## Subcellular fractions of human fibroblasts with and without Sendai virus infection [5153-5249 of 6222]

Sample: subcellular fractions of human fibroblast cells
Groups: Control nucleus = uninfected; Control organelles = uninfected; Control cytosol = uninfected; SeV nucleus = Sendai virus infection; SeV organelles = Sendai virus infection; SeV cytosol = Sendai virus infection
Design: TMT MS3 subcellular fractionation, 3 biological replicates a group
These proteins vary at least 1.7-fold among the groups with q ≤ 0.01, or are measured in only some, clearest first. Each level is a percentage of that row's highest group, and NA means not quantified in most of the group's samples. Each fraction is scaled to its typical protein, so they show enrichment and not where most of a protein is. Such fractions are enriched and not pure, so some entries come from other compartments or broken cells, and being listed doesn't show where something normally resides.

gene	protein	Control nucleus	Control organelles	Control cytosol	SeV nucleus	SeV organelles	SeV cytosol
PRR12	Proline-rich protein 12	100	35	36	83	32	31
EIF2AK2	Interferon-induced, double-stranded RNA-activated protein kinase	44	99	46	52	100	49
POMK	Protein O-mannose kinase	68	100	34	64	90	30
KIAA1217	Sickle tail protein homolog	59	81	46	64	100	47
STK3	Serine/threonine-protein kinase 3	42	53	96	54	49	100
OSBPL10	Oxysterol-binding protein-related protein 10	38	65	100	37	69	93
SAMD4B	Protein Smaug homolog 2	47	80	100	43	76	97
PC	Pyruvate carboxylase, mitochondrial	82	100	47	83	93	47
KLHL22	Kelch-like protein 22	34	36	100	40	46	99
BCAM	Basal cell adhesion molecule	64	91	26	63	100	29
ANKRD17	Ankyrin repeat domain-containing protein 17	50	97	92	49	100	83
BCAT2	Branched-chain-amino-acid aminotransferase, mitochondrial	74	100	40	69	98	45
GGA3	ADP-ribosylation factor-binding protein GGA3	35	41	100	34	52	90
MBLAC2	Acyl-coenzyme A thioesterase MBLAC2	73	100	37	71	99	37
AK2	Adenylate kinase 2, mitochondrial	92	100	43	84	88	42
C1R	Complement C1r subcomponent	51	73	42	62	100	49
TOP3B	DNA topoisomerase 3-beta-1	46	100	37	40	85	36
UCKL1	Uridine-cytidine kinase-like 1	43	40	96	41	43	100
ARHGAP24	Rho GTPase-activating protein 24	48	50	94	49	52	100
PALLD	Palladin	100	44	87	93	43	86
C1QBP	Complement component 1 Q subcomponent-binding protein, mitochondrial	60	100	36	61	85	37
FOXRED1	FAD-dependent oxidoreductase domain-containing protein 1	65	100	23	60	95	21
SEMA4C	Semaphorin-4C	45	100	30	47	83	28
IDUA	Alpha-L-iduronidase	40	94	36	41	100	39
VANGL1	Vang-like protein 1	66	100	31	60	92	31
ME3	NADP-dependent malic enzyme, mitochondrial	93	100	44	86	88	39
RPL17	Large ribosomal subunit protein uL22	60	100	48	68	97	44
PXK	PX domain-containing protein kinase-like protein	34	92	31	32	100	34
DPP7	Dipeptidyl peptidase 2	41	100	44	42	94	44
CDKAL1	Threonylcarbamoyladenosine tRNA methylthiotransferase	81	100	42	78	96	44
GPN1	GPN-loop GTPase 1	29	33	100	29	45	92
ATP5F1D	ATP synthase F(1) complex subunit delta, mitochondrial	78	100	27	71	94	29
FMR1	Fragile X messenger ribonucleoprotein 1	54	100	31	53	99	31
RPL3	Large ribosomal subunit protein uL3	59	100	49	68	97	43
FAM204A	Protein FAM204A	100	43	49	89	42	39
KDM5A	Lysine-specific demethylase 5A	98	48	40	100	30	40
RIOX2	Ribosomal oxygenase 2	100	34	42	97	31	43
NEK7	Serine/threonine-protein kinase Nek7	49	65	96	49	67	100
SMG6	Telomerase-binding protein EST1A	45	77	100	46	78	93
C2CD2	C2 domain-containing protein 2	71	100	21	74	96	24
LPGAT1	Acyl-CoA:lysophosphatidylglycerol acyltransferase 1	88	100	29	89	97	32
ATP9B	Probable phospholipid-transporting ATPase IIB	42	87	39	40	100	44
WDR45B	WD repeat domain phosphoinositide-interacting protein 3	37	100	38	34	100	37
GXYLT1	Glucoside xylosyltransferase 1	100	94	31	92	99	30
SUB1	Activated RNA polymerase II transcriptional coactivator p15	43	52	100	36	57	89
RCC1L	RCC1-like G exchanging factor-like protein	97	99	32	89	100	37
HMGN5	High mobility group nucleosome-binding domain-containing protein 5	100	30	48	89	20	51
KCTD18	BTB/POZ domain-containing protein KCTD18	86	27	32	100	22	26
RAB3D	Ras-related protein Rab-3D	55	100	32	67	93	44
TMEM97	Sigma intracellular receptor 2	62	100	38	60	88	34
ADAM15	Disintegrin and metalloproteinase domain-containing protein 15	73	99	36	70	100	37
SYNM	Synemin	90	40	99	100	52	95
GLT8D2	Glycosyltransferase 8 domain-containing protein 2	44	90	25	45	100	36
PCLAF	PCNA-associated factor	100	43	58	89	38	71
PLOD2	Procollagen-lysine,2-oxoglutarate 5-dioxygenase 2	94	94	45	94	100	47
THEM4	Acyl-coenzyme A thioesterase THEM4	50	100	47	44	87	25
SIRT5	NAD-dependent protein deacylase sirtuin-5, mitochondrial	42	45	100	41	45	99
TMED3	Transmembrane emp24 domain-containing protein 3	77	100	27	89	95	28
RNF169	E3 ubiquitin-protein ligase RNF169	100	36	63	99	33	69
MYNN	Myoneurin	100	37	42	99	30	35
JAK1	Tyrosine-protein kinase JAK1	63	100	32	57	94	36
SPRYD4	SPRY domain-containing protein 4	66	100	35	64	88	42
WDR37	WD repeat-containing protein 37	44	74	100	46	76	96
SDF2L1	Stromal cell-derived factor 2-like protein 1	100	98	38	84	92	40
SHFL	Shiftless antiviral inhibitor of ribosomal frameshifting protein	38	54	91	40	61	100
PHLDA2	Pleckstrin homology-like domain family A member 2	62	94	34	58	100	35
RTCB	RNA-splicing ligase RtcB homolog	96	97	58	100	93	50
PDRG1	p53 and DNA damage-regulated protein 1	29	100	89	26	68	85
GPT2	Alanine aminotransferase 2	90	100	45	88	94	38
ANKRD50	Ankyrin repeat domain-containing protein 50	44	78	100	48	75	96
DST	Dystonin	53	57	98	52	59	100
SFT2D2	Vesicle transport protein SFT2B	46	100	28	47	89	26
OS9	Protein OS-9	78	99	42	76	100	41
SUCLG2	Succinate--CoA ligase [GDP-forming] subunit beta, mitochondrial	78	100	38	72	90	43
TAF4	Transcription initiation factor TFIID subunit 4	89	29	27	100	31	26
CYBC1	Cytochrome b-245 chaperone 1	73	100	26	72	99	26
COMMD10	COMM domain-containing protein 10	36	93	67	35	100	71
PIK3R4	Phosphoinositide 3-kinase regulatory subunit 4	48	97	75	47	100	78
LRRC57	Leucine-rich repeat-containing protein 57	56	100	39	54	98	42
CLMP	CXADR-like membrane protein	73	100	22	67	97	20
POLR2E	DNA-directed RNA polymerases I, II, and III subunit RPABC1	97	46	66	100	39	71
FASTKD5	FAST kinase domain-containing protein 5, mitochondrial	74	99	31	93	100	30
GOLGA4	Golgin subfamily A member 4	51	100	73	49	99	63
GEMIN6	Gem-associated protein 6	39	58	100	41	62	94
CALHM2	Calcium homeostasis modulator protein 2	85	92	27	82	100	25
RHBDF2	Inactive rhomboid protein 2	71	97	38	71	100	34
BANF1	Barrier-to-autointegration factor	40	100	45	39	83	51
PRAF2	PRA1 family protein 2	64	94	43	66	100	39
ISOC2	Isochorismatase domain-containing protein 2	100	99	26	83	85	26
GGNBP2	Gametogenetin-binding protein 2	42	82	100	39	79	92
EPN1	Epsin-1	44	57	100	56	63	91
RPS8	Small ribosomal subunit protein eS8	50	94	42	50	100	38
AEBP2	Zinc finger protein AEBP2	100	37	77	94	35	83
ZNF451	E3 SUMO-protein ligase ZNF451	100	26	38	91	25	39
HSPA5	Endoplasmic reticulum chaperone BiP	74	100	51	78	95	51
ATP13A3	Polyamine-transporting ATPase 13A3	55	100	32	51	93	34
UBN2	Ubinuclein-2	66	29	27	100	23	28